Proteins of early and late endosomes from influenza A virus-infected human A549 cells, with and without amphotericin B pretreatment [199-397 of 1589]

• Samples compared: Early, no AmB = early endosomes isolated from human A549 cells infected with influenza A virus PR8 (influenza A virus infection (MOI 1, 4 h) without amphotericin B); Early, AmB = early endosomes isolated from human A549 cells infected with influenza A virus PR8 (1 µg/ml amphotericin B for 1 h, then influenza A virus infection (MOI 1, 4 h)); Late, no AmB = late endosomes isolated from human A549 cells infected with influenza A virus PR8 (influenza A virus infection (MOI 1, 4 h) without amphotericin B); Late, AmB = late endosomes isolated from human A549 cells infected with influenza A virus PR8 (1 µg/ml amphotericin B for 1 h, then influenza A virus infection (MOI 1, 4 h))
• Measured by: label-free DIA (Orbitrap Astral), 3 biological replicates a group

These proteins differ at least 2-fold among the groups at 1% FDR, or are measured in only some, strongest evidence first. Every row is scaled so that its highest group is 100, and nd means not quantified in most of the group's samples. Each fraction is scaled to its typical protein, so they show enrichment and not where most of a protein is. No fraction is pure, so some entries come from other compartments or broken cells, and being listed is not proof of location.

• SLC45A1 [Q9Y2W3] — Early, no AmB = 22, Early, AmB = 9, Late, no AmB = 88, Late, AmB = 100
• TMF1 [P82094] — Early, no AmB = 100, Early, AmB = 92, Late, no AmB = 20, Late, AmB = 18
• PNPLA2 [Q96AD5] — Early, no AmB = 17, Early, AmB = 15, Late, no AmB = 100, Late, AmB = 98
• AP5S1 [Q9NUS5] — Early, no AmB = 23, Early, AmB = 11, Late, no AmB = 100, Late, AmB = 42
• GALNT5 [Q7Z7M9] — Early, no AmB = 100, Early, AmB = 92, Late, no AmB = 16, Late, AmB = 23
• SLC26A11 [Q86WA9] — Early, no AmB = 29, Early, AmB = 21, Late, no AmB = 100, Late, AmB = 100
• RAB7A [P51149] — Early, no AmB = 22, Early, AmB = 23, Late, no AmB = 60, Late, AmB = 100
• LAMTOR5 [O43504] — Early, no AmB = 21, Early, AmB = 13, Late, no AmB = 100, Late, AmB = 79
• LGALS3BP [Q08380] — Early, no AmB = 21, Early, AmB = 20, Late, no AmB = 100, Late, AmB = 95
• GALNT4 [Q8N4A0] — Early, no AmB = 100, Early, AmB = 97, Late, no AmB = 18, Late, AmB = 17
• TMED3 [Q9Y3Q3] — Early, no AmB = 100, Early, AmB = 76, Late, no AmB = 25, Late, AmB = 23
• MREG [Q8N565] — Early, no AmB = 16, Early, AmB = 13, Late, no AmB = 100, Late, AmB = 78
• ABLIM1 [O14639] — Early, no AmB = 87, Early, AmB = 100, Late, no AmB = 18, Late, AmB = 21
• ATP6V1E2 [Q96A05] — Early, no AmB = 22, Early, AmB = 17, Late, no AmB = 86, Late, AmB = 100
• MGAT1 [P26572] — Early, no AmB = 100, Early, AmB = 97, Late, no AmB = 19, Late, AmB = 19
• SOD2 [P04179] — Early, no AmB = 9, Early, AmB = 9, Late, no AmB = 100, Late, AmB = 77
• DBN1 [Q16643] — Early, no AmB = 100, Early, AmB = 88, Late, no AmB = 21, Late, AmB = 20
• FNIP1 [Q8TF40] — Early, no AmB = 20, Early, AmB = 17, Late, no AmB = 47, Late, AmB = 100
• NAAA [Q02083] — Early, no AmB = 17, Early, AmB = 14, Late, no AmB = 100, Late, AmB = 94
• KIAA1671 [Q9BY89] — Early, no AmB = 100, Early, AmB = 96, Late, no AmB = 20, Late, AmB = 24
• GALNT2 [Q10471] — Early, no AmB = 100, Early, AmB = 90, Late, no AmB = 18, Late, AmB = 19
• ARL8B [Q9NVJ2] — Early, no AmB = 20, Early, AmB = 16, Late, no AmB = 81, Late, AmB = 100
• LRSAM1 [Q6UWE0] — Early, no AmB = 19, Early, AmB = 36, Late, no AmB = 56, Late, AmB = 100
• B3KW79 Carboxypeptidase — Early, no AmB = 8, Early, AmB = 7, Late, no AmB = 98, Late, AmB = 100
• SEC22A [Q96IW7] — Early, no AmB = 100, Early, AmB = 93, Late, no AmB = 19, Late, AmB = 18
• PALM2AKAP2 [Q9Y2D5] — Early, no AmB = 90, Early, AmB = 100, Late, no AmB = 18, Late, AmB = 18
• STOM [P27105] — Early, no AmB = 22, Early, AmB = 21, Late, no AmB = 86, Late, AmB = 100
• SLC30A6 [Q6NXT4] — Early, no AmB = 100, Early, AmB = 94, Late, no AmB = 24, Late, AmB = 22
• ZDHHC13 [Q8IUH4] — Early, no AmB = 99, Early, AmB = 100, Late, no AmB = 21, Late, AmB = 20
• LMO7 [Q8WWI1] — Early, no AmB = 91, Early, AmB = 100, Late, no AmB = 20, Late, AmB = 22
• LIPA [P38571] — Early, no AmB = 20, Early, AmB = 15, Late, no AmB = 97, Late, AmB = 100
• IQGAP2 [Q13576] — Early, no AmB = 100, Early, AmB = 97, Late, no AmB = 18, Late, AmB = 19
• LAMP2 [P13473] — Early, no AmB = 17, Early, AmB = 14, Late, no AmB = 100, Late, AmB = 81
• TXNRD1 [Q16881] — Early, no AmB = 17, Early, AmB = 19, Late, no AmB = 100, Late, AmB = 87
• RDH14 [Q9HBH5] — Early, no AmB = 29, Early, AmB = 22, Late, no AmB = 100, Late, AmB = 75
• SLC66A1 [Q6ZP29] — Early, no AmB = 13, Early, AmB = 10, Late, no AmB = 96, Late, AmB = 100
• SHKBP1 [Q8TBC3] — Early, no AmB = 100, Early, AmB = 89, Late, no AmB = 25, Late, AmB = 24
• KXD1 [Q9BQD3] — Early, no AmB = 22, Early, AmB = 15, Late, no AmB = 100, Late, AmB = 49
• APEH [P13798] — Early, no AmB = 23, Early, AmB = 23, Late, no AmB = 100, Late, AmB = 100
• TMEM63A [O94886] — Early, no AmB = 25, Early, AmB = 20, Late, no AmB = 100, Late, AmB = 72
• BLZF1 [Q9H2G9] — Early, no AmB = 100, Early, AmB = 96, Late, no AmB = 16, Late, AmB = 13
• ABCB9 [Q9NP78] — Early, no AmB = 18, Early, AmB = 14, Late, no AmB = 100, Late, AmB = 83
• MGAT2 [Q10469] — Early, no AmB = 100, Early, AmB = 98, Late, no AmB = 21, Late, AmB = 19
• MYO1B [O43795] — Early, no AmB = 100, Early, AmB = 88, Late, no AmB = 24, Late, AmB = 24
• TMEM106B [Q9NUM4] — Early, no AmB = 25, Early, AmB = 22, Late, no AmB = 100, Late, AmB = 93
• CALD1 [Q05682] — Early, no AmB = 100, Early, AmB = 93, Late, no AmB = 25, Late, AmB = 26
• SNX11 [Q9Y5W9] — Early, no AmB = 28, Early, AmB = 24, Late, no AmB = 100, Late, AmB = 79
• RNF121 [Q9H920] — Early, no AmB = 100, Early, AmB = 83, Late, no AmB = 20, Late, AmB = 13
• NUDT1 [P36639] — Early, no AmB = 20, Early, AmB = 23, Late, no AmB = 83, Late, AmB = 100
• DIPK1B [Q5VUD6] — Early, no AmB = 100, Early, AmB = 92, Late, no AmB = 17, Late, AmB = 17
• GALNT12 [Q8IXK2] — Early, no AmB = 100, Early, AmB = 86, Late, no AmB = 20, Late, AmB = 22
• Q6LAF9 Cathepsin B — Early, no AmB = 20, Early, AmB = 15, Late, no AmB = 95, Late, AmB = 100
• CSRP1 [P21291] — Early, no AmB = 98, Early, AmB = 100, Late, no AmB = 21, Late, AmB = 21
• SPRYD7 [Q5W111] — Early, no AmB = 25, Early, AmB = 25, Late, no AmB = 100, Late, AmB = 90
• B4GALT7 [Q9UBV7] — Early, no AmB = 100, Early, AmB = 97, Late, no AmB = 18, Late, AmB = 14
• GALNT6 [Q8NCL4] — Early, no AmB = 100, Early, AmB = 93, Late, no AmB = 25, Late, AmB = 18
• ATP8A1 [Q9Y2Q0] — Early, no AmB = 24, Early, AmB = 21, Late, no AmB = 100, Late, AmB = 89
• GM2A [P17900] — Early, no AmB = 14, Early, AmB = 15, Late, no AmB = 100, Late, AmB = 94
• VDAC1 [P21796] — Early, no AmB = 28, Early, AmB = 20, Late, no AmB = 100, Late, AmB = 86
• PLBD1 [Q6P4A8] — Early, no AmB = 25, Early, AmB = 18, Late, no AmB = 100, Late, AmB = 70
• SLC38A9 [Q8NBW4] — Early, no AmB = 17, Early, AmB = 15, Late, no AmB = 100, Late, AmB = 68
• MLPH [Q9BV36] — Early, no AmB = 26, Early, AmB = 24, Late, no AmB = 70, Late, AmB = 100
• SPHK2 [Q9NRA0] — Early, no AmB = 25, Early, AmB = 19, Late, no AmB = 100, Late, AmB = 56
• EDIL3 [O43854] — Early, no AmB = 17, Early, AmB = 18, Late, no AmB = 95, Late, AmB = 100
• GOT1 [P17174] — Early, no AmB = 22, Early, AmB = 30, Late, no AmB = 89, Late, AmB = 100
• VPS37C [A5D8V6] — Early, no AmB = 18, Early, AmB = 19, Late, no AmB = 67, Late, AmB = 100
• SPTBN1 [Q01082] — Early, no AmB = 94, Early, AmB = 100, Late, no AmB = 25, Late, AmB = 25
• TMED1 [Q13445] — Early, no AmB = 100, Early, AmB = 79, Late, no AmB = 30, Late, AmB = 23
• AHNAK2 [Q8IVF2] — Early, no AmB = 100, Early, AmB = 78, Late, no AmB = 30, Late, AmB = 24
• SPTAN1 [Q13813] — Early, no AmB = 94, Early, AmB = 100, Late, no AmB = 26, Late, AmB = 27
• RIC1 [Q4ADV7] — Early, no AmB = 100, Early, AmB = 74, Late, no AmB = 23, Late, AmB = 16
• TMEM115 [Q12893] — Early, no AmB = 100, Early, AmB = 73, Late, no AmB = 13, Late, AmB = 25
• SLC49A4 [Q96SL1] — Early, no AmB = 21, Early, AmB = 13, Late, no AmB = 72, Late, AmB = 100
• GNPTAB [Q3T906] — Early, no AmB = 100, Early, AmB = 100, Late, no AmB = 16, Late, AmB = 21
• RAB11FIP1 [Q6WKZ4] — Early, no AmB = 94, Early, AmB = 100, Late, no AmB = 27, Late, AmB = 24
• SLC52A2 [Q9HAB3] — Early, no AmB = 24, Early, AmB = 19, Late, no AmB = 100, Late, AmB = 94
• FAM20B [O75063] — Early, no AmB = 100, Early, AmB = 95, Late, no AmB = 19, Late, AmB = 18
• XYLT2 [Q9H1B5] — Early, no AmB = 100, Early, AmB = 81, Late, no AmB = 20, Late, AmB = 22
• MFSD11 [O43934] — Early, no AmB = 14, Early, AmB = 15, Late, no AmB = 100, Late, AmB = 63
• SEMA3C [Q99985] — Early, no AmB = 78, Early, AmB = 100, Late, no AmB = 25, Late, AmB = 27
• MCOLN1 [Q9GZU1] — Early, no AmB = 25, Early, AmB = 21, Late, no AmB = 100, Late, AmB = 91
• S100A10 [P60903] — Early, no AmB = 100, Early, AmB = 87, Late, no AmB = 23, Late, AmB = 18
• CTTN [Q14247] — Early, no AmB = 100, Early, AmB = 89, Late, no AmB = 38, Late, AmB = 24
• NPEPPS [P55786] — Early, no AmB = 26, Early, AmB = 30, Late, no AmB = 76, Late, AmB = 100
• XPNPEP1 [Q9NQW7] — Early, no AmB = 23, Early, AmB = 30, Late, no AmB = 80, Late, AmB = 100
• SYPL1 [Q16563] — Early, no AmB = 28, Early, AmB = 25, Late, no AmB = 100, Late, AmB = 86
• RGP1 [Q92546] — Early, no AmB = 100, Early, AmB = 98, Late, no AmB = 21, Late, AmB = 17
• SLC46A1 [Q96NT5] — Early, no AmB = 31, Early, AmB = 25, Late, no AmB = 86, Late, AmB = 100
• ACBD5 [Q5T8D3] — Early, no AmB = 100, Early, AmB = 82, Late, no AmB = 31, Late, AmB = 22
• VAC14 [Q08AM6] — Early, no AmB = 26, Early, AmB = 24, Late, no AmB = 100, Late, AmB = 84
• IQGAP3 [Q86VI3] — Early, no AmB = 100, Early, AmB = 88, Late, no AmB = 26, Late, AmB = 27
• MAN2A1 [Q16706] — Early, no AmB = 100, Early, AmB = 93, Late, no AmB = 27, Late, AmB = 23
• NCSTN [Q92542] — Early, no AmB = 24, Early, AmB = 24, Late, no AmB = 100, Late, AmB = 94
• GBF1 [Q92538] — Early, no AmB = 98, Early, AmB = 100, Late, no AmB = 26, Late, AmB = 23
• ANKRD26 [Q9UPS8] — Early, no AmB = 20, Early, AmB = 16, Late, no AmB = 90, Late, AmB = 100
• LIMA1 [Q9UHB6] — Early, no AmB = 100, Early, AmB = 85, Late, no AmB = 27, Late, AmB = 28
• SHROOM2 [Q13796] — Early, no AmB = 100, Early, AmB = 83, Late, no AmB = 20, Late, AmB = 18
• SLC25A20 [O43772] — Early, no AmB = 23, Early, AmB = 20, Late, no AmB = 100, Late, AmB = 67
• SRM [P19623] — Early, no AmB = 26, Early, AmB = 34, Late, no AmB = 91, Late, AmB = 100
• APLP1 [P51693] — Early, no AmB = 98, Early, AmB = 100, Late, no AmB = 25, Late, AmB = 27
• CAVIN1 [Q6NZI2] — Early, no AmB = 100, Early, AmB = 41, Late, no AmB = 37, Late, AmB = 23
• TMED2 [Q15363] — Early, no AmB = 100, Early, AmB = 94, Late, no AmB = 28, Late, AmB = 23
• CALCOCO2 [Q13137] — Early, no AmB = 26, Early, AmB = 28, Late, no AmB = 74, Late, AmB = 100
• MYG1 [Q9HB07] — Early, no AmB = 21, Early, AmB = 21, Late, no AmB = 91, Late, AmB = 100
• PTER [Q96BW5] — Early, no AmB = 25, Early, AmB = 28, Late, no AmB = 79, Late, AmB = 100
• ARFGEF3 [Q5TH69] — Early, no AmB = 33, Early, AmB = 24, Late, no AmB = 100, Late, AmB = 81
• FBXO6 [Q9NRD1] — Early, no AmB = 16, Early, AmB = 17, Late, no AmB = 100, Late, AmB = 92
• LMAN2 [Q12907] — Early, no AmB = 100, Early, AmB = 84, Late, no AmB = 29, Late, AmB = 25
• C9JQL5 Putative dispanin subfamily A member 2d — Early, no AmB = 10, Early, AmB = 9, Late, no AmB = 82, Late, AmB = 100
• MBTPS1 [Q14703] — Early, no AmB = 100, Early, AmB = 94, Late, no AmB = 30, Late, AmB = 24
• APH1A [Q96BI3] — Early, no AmB = 32, Early, AmB = 27, Late, no AmB = 100, Late, AmB = 94
• GPR137 [Q96N19] — Early, no AmB = 14, Early, AmB = 14, Late, no AmB = 100, Late, AmB = 94
• PLEKHA6 [Q9Y2H5] — Early, no AmB = 100, Early, AmB = 100, Late, no AmB = 30, Late, AmB = 22
• ARSG [Q96EG1] — Early, no AmB = 17, Early, AmB = 15, Late, no AmB = 100, Late, AmB = 78
• SLC38A10 [Q9HBR0] — Early, no AmB = 100, Early, AmB = 97, Late, no AmB = 26, Late, AmB = 27
• ARSL [P51690] — Early, no AmB = 33, Early, AmB = 28, Late, no AmB = 100, Late, AmB = 80
• PDCD6IP [Q8WUM4] — Early, no AmB = 29, Early, AmB = 30, Late, no AmB = 82, Late, AmB = 100
• VDAC3 [Q9Y277] — Early, no AmB = 35, Early, AmB = 23, Late, no AmB = 100, Late, AmB = 81
• GLMP [Q8WWB7] — Early, no AmB = 22, Early, AmB = 16, Late, no AmB = 100, Late, AmB = 81
• ATP6V0C [P27449] — Early, no AmB = 25, Early, AmB = 21, Late, no AmB = 99, Late, AmB = 100
• GALNT7 [Q86SF2] — Early, no AmB = 100, Early, AmB = 77, Late, no AmB = 25, Late, AmB = 23
• GOLIM4 [O00461] — Early, no AmB = 100, Early, AmB = 96, Late, no AmB = 24, Late, AmB = 23
• PXYLP1 [Q8TE99] — Early, no AmB = 100, Early, AmB = 88, Late, no AmB = 34, Late, AmB = 19
• HSD17B11 [Q8NBQ5] — Early, no AmB = 31, Early, AmB = 26, Late, no AmB = 100, Late, AmB = 91
• PLEKHA7 [Q6IQ23] — Early, no AmB = 100, Early, AmB = 82, Late, no AmB = 28, Late, AmB = 29
• GLCE [O94923] — Early, no AmB = 99, Early, AmB = 100, Late, no AmB = 23, Late, AmB = 22
• PSMB2 [P49721] — Early, no AmB = 27, Early, AmB = 37, Late, no AmB = 75, Late, AmB = 100
• GYG1 [P46976] — Early, no AmB = 26, Early, AmB = 36, Late, no AmB = 93, Late, AmB = 100
• TMEM175 [Q9BSA9] — Early, no AmB = 21, Early, AmB = 14, Late, no AmB = 100, Late, AmB = 83
• SERPINB9 [P50453] — Early, no AmB = 30, Early, AmB = 33, Late, no AmB = 94, Late, AmB = 100
• ATRAID [Q6UW56] — Early, no AmB = 18, Early, AmB = 16, Late, no AmB = 100, Late, AmB = 73
• DIPK1A [Q5T7M9] — Early, no AmB = 100, Early, AmB = 85, Late, no AmB = 17, Late, AmB = 20
• SHANK2 [Q9UPX8] — Early, no AmB = 100, Early, AmB = 79, Late, no AmB = 29, Late, AmB = 24
• MAPK8IP3 [Q9UPT6] — Early, no AmB = 18, Early, AmB = 11, Late, no AmB = 100, Late, AmB = 78
• ERGIC3 [Q9Y282] — Early, no AmB = 100, Early, AmB = 79, Late, no AmB = 28, Late, AmB = 25
• GULP1 [Q9UBP9] — Early, no AmB = 100, Early, AmB = 100, Late, no AmB = 26, Late, AmB = 31
• GABARAPL2 [P60520] — Early, no AmB = 24, Early, AmB = 30, Late, no AmB = 67, Late, AmB = 100
• DLG5 [Q8TDM6] — Early, no AmB = 100, Early, AmB = 96, Late, no AmB = 27, Late, AmB = 25
• MAN2A2 [P49641] — Early, no AmB = 100, Early, AmB = 87, Late, no AmB = 28, Late, AmB = 26
• DAPK1 [P53355] — Early, no AmB = 93, Early, AmB = 100, Late, no AmB = 28, Late, AmB = 29
• FUT8 [Q9BYC5] — Early, no AmB = 100, Early, AmB = 87, Late, no AmB = 26, Late, AmB = 26
• SLC2A8 [Q9NY64] — Early, no AmB = 12, Early, AmB = 8, Late, no AmB = 100, Late, AmB = 70
• MYLK [Q15746] — Early, no AmB = 100, Early, AmB = 82, Late, no AmB = 26, Late, AmB = 30
• WDSUB1 [Q8N9V3] — Early, no AmB = 18, Early, AmB = 65, Late, no AmB = 17, Late, AmB = 100
• BAIAP2 [Q9UQB8] — Early, no AmB = 100, Early, AmB = 85, Late, no AmB = 27, Late, AmB = 32
• TMEM201 [Q5SNT2] — Early, no AmB = 21, Early, AmB = 16, Late, no AmB = 100, Late, AmB = 94
• MTOR [P42345] — Early, no AmB = 36, Early, AmB = 24, Late, no AmB = 100, Late, AmB = 55
• CSGALNACT1 [Q8TDX6] — Early, no AmB = 100, Early, AmB = 82, Late, no AmB = 24, Late, AmB = 24
• APLP2 [Q06481] — Early, no AmB = 81, Early, AmB = 100, Late, no AmB = 29, Late, AmB = 31
• CAVIN3 [Q969G5] — Early, no AmB = 100, Early, AmB = 40, Late, no AmB = 44, Late, AmB = 24
• IQGAP1 [P46940] — Early, no AmB = 100, Early, AmB = 94, Late, no AmB = 28, Late, AmB = 33
• TPI1 [P60174] — Early, no AmB = 24, Early, AmB = 28, Late, no AmB = 71, Late, AmB = 100
• PREP [P48147] — Early, no AmB = 29, Early, AmB = 40, Late, no AmB = 96, Late, AmB = 100
• GALNT16 [Q8N428] — Early, no AmB = 100, Early, AmB = 89, Late, no AmB = 33, Late, AmB = 20
• TSG101 [Q99816] — Early, no AmB = 29, Early, AmB = 33, Late, no AmB = 69, Late, AmB = 100
• EXTL3 [O43909] — Early, no AmB = 100, Early, AmB = 91, Late, no AmB = 25, Late, AmB = 26
• FTL [P02792] — Early, no AmB = 18, Early, AmB = 18, Late, no AmB = 100, Late, AmB = 92
• TAX1BP1 [Q86VP1] — Early, no AmB = 30, Early, AmB = 37, Late, no AmB = 72, Late, AmB = 100
• MYO18A [Q92614] — Early, no AmB = 100, Early, AmB = 98, Late, no AmB = 34, Late, AmB = 31
• LMAN2L [Q9H0V9] — Early, no AmB = 100, Early, AmB = 83, Late, no AmB = 28, Late, AmB = 28
• HIP1 [O00291] — Early, no AmB = 97, Early, AmB = 100, Late, no AmB = 29, Late, AmB = 28
• EPN2 [O95208] — Early, no AmB = 98, Early, AmB = 100, Late, no AmB = 27, Late, AmB = 29
• CEACAM6 [P40199] — Early, no AmB = 27, Early, AmB = 25, Late, no AmB = 100, Late, AmB = 95
• BAD [Q92934] — Early, no AmB = 36, Early, AmB = 29, Late, no AmB = 100, Late, AmB = 66
• RAB39B [Q96DA2] — Early, no AmB = 30, Early, AmB = 21, Late, no AmB = 100, Late, AmB = 93
• PPP1R9B [Q96SB3] — Early, no AmB = 97, Early, AmB = 100, Late, no AmB = 25, Late, AmB = 25
• DIPK2A [Q8NDZ4] — Early, no AmB = 100, Early, AmB = 94, Late, no AmB = 30, Late, AmB = 26
• SIDT2 [Q8NBJ9] — Early, no AmB = 23, Early, AmB = 22, Late, no AmB = 100, Late, AmB = 88
• LMAN1 [P49257] — Early, no AmB = 100, Early, AmB = 84, Late, no AmB = 33, Late, AmB = 28
• AFDN [P55196] — Early, no AmB = 100, Early, AmB = 82, Late, no AmB = 33, Late, AmB = 31
• TMED10 [P49755] — Early, no AmB = 100, Early, AmB = 81, Late, no AmB = 33, Late, AmB = 30
• SPECC1L [Q69YQ0] — Early, no AmB = 91, Early, AmB = 100, Late, no AmB = 32, Late, AmB = 27
• GASK1B [Q6UWH4] — Early, no AmB = 100, Early, AmB = 96, Late, no AmB = 25, Late, AmB = 15
• CPQ [Q9Y646] — Early, no AmB = 26, Early, AmB = 16, Late, no AmB = 100, Late, AmB = 60
• ZDHHC17 [Q8IUH5] — Early, no AmB = 100, Early, AmB = 88, Late, no AmB = 26, Late, AmB = 22
• MGAT4B [Q9UQ53] — Early, no AmB = 100, Early, AmB = 89, Late, no AmB = 31, Late, AmB = 26
• SIPA1L3 [O60292] — Early, no AmB = 100, Early, AmB = 93, Late, no AmB = 27, Late, AmB = 25
• HPS4 [Q9NQG7] — Early, no AmB = 27, Early, AmB = 23, Late, no AmB = 100, Late, AmB = 86
• PARD3 [Q8TEW0] — Early, no AmB = 100, Early, AmB = 92, Late, no AmB = 33, Late, AmB = 33
• SLC36A1 [Q7Z2H8] — Early, no AmB = 12, Early, AmB = 8, Late, no AmB = 73, Late, AmB = 100
• LYST [Q99698] — Early, no AmB = 27, Early, AmB = 14, Late, no AmB = 100, Late, AmB = 58
• DLD [P09622] — Early, no AmB = 28, Early, AmB = 24, Late, no AmB = 100, Late, AmB = 96
• GALNT11 [Q8NCW6] — Early, no AmB = 97, Early, AmB = 100, Late, no AmB = 33, Late, AmB = 23
• NEDD4 [P46934] — Early, no AmB = 29, Early, AmB = 40, Late, no AmB = 64, Late, AmB = 100
• C6orf132 [Q5T0Z8] — Early, no AmB = 100, Early, AmB = 86, Late, no AmB = 15, Late, AmB = 24
• C11orf54 [Q9H0W9] — Early, no AmB = 25, Early, AmB = 26, Late, no AmB = 94, Late, AmB = 100
• VTI1B [Q9UEU0] — Early, no AmB = 36, Early, AmB = 30, Late, no AmB = 100, Late, AmB = 95
• WDR81 [Q562E7] — Early, no AmB = 39, Early, AmB = 31, Late, no AmB = 91, Late, AmB = 100
• TSPAN10 [Q9H1Z9] — Early, no AmB = 20, Early, AmB = 14, Late, no AmB = 64, Late, AmB = 100
• SFT2D3 [Q587I9] — Early, no AmB = 97, Early, AmB = 100, Late, no AmB = 25, Late, AmB = 23
• DMTN [Q08495] — Early, no AmB = 88, Early, AmB = 100, Late, no AmB = 27, Late, AmB = 26
• PEPD [P12955] — Early, no AmB = 29, Early, AmB = 31, Late, no AmB = 77, Late, AmB = 100
• PLEKHG3 [A1L390] — Early, no AmB = 95, Early, AmB = 100, Late, no AmB = 25, Late, AmB = 27
• KIAA1217 [Q5T5P2] — Early, no AmB = 94, Early, AmB = 100, Late, no AmB = 29, Late, AmB = 31
• CTSB [P07858] — Early, no AmB = 20, Early, AmB = 14, Late, no AmB = 100, Late, AmB = 81
• LMNB2 [Q03252] — Early, no AmB = 30, Early, AmB = 25, Late, no AmB = 100, Late, AmB = 77
• SELENBP1 [Q13228] — Early, no AmB = 24, Early, AmB = 24, Late, no AmB = 93, Late, AmB = 100
• PLD1 [Q13393] — Early, no AmB = 38, Early, AmB = 31, Late, no AmB = 100, Late, AmB = 93
• SRCIN1 [Q9C0H9] — Early, no AmB = 100, Early, AmB = 98, Late, no AmB = 33, Late, AmB = 29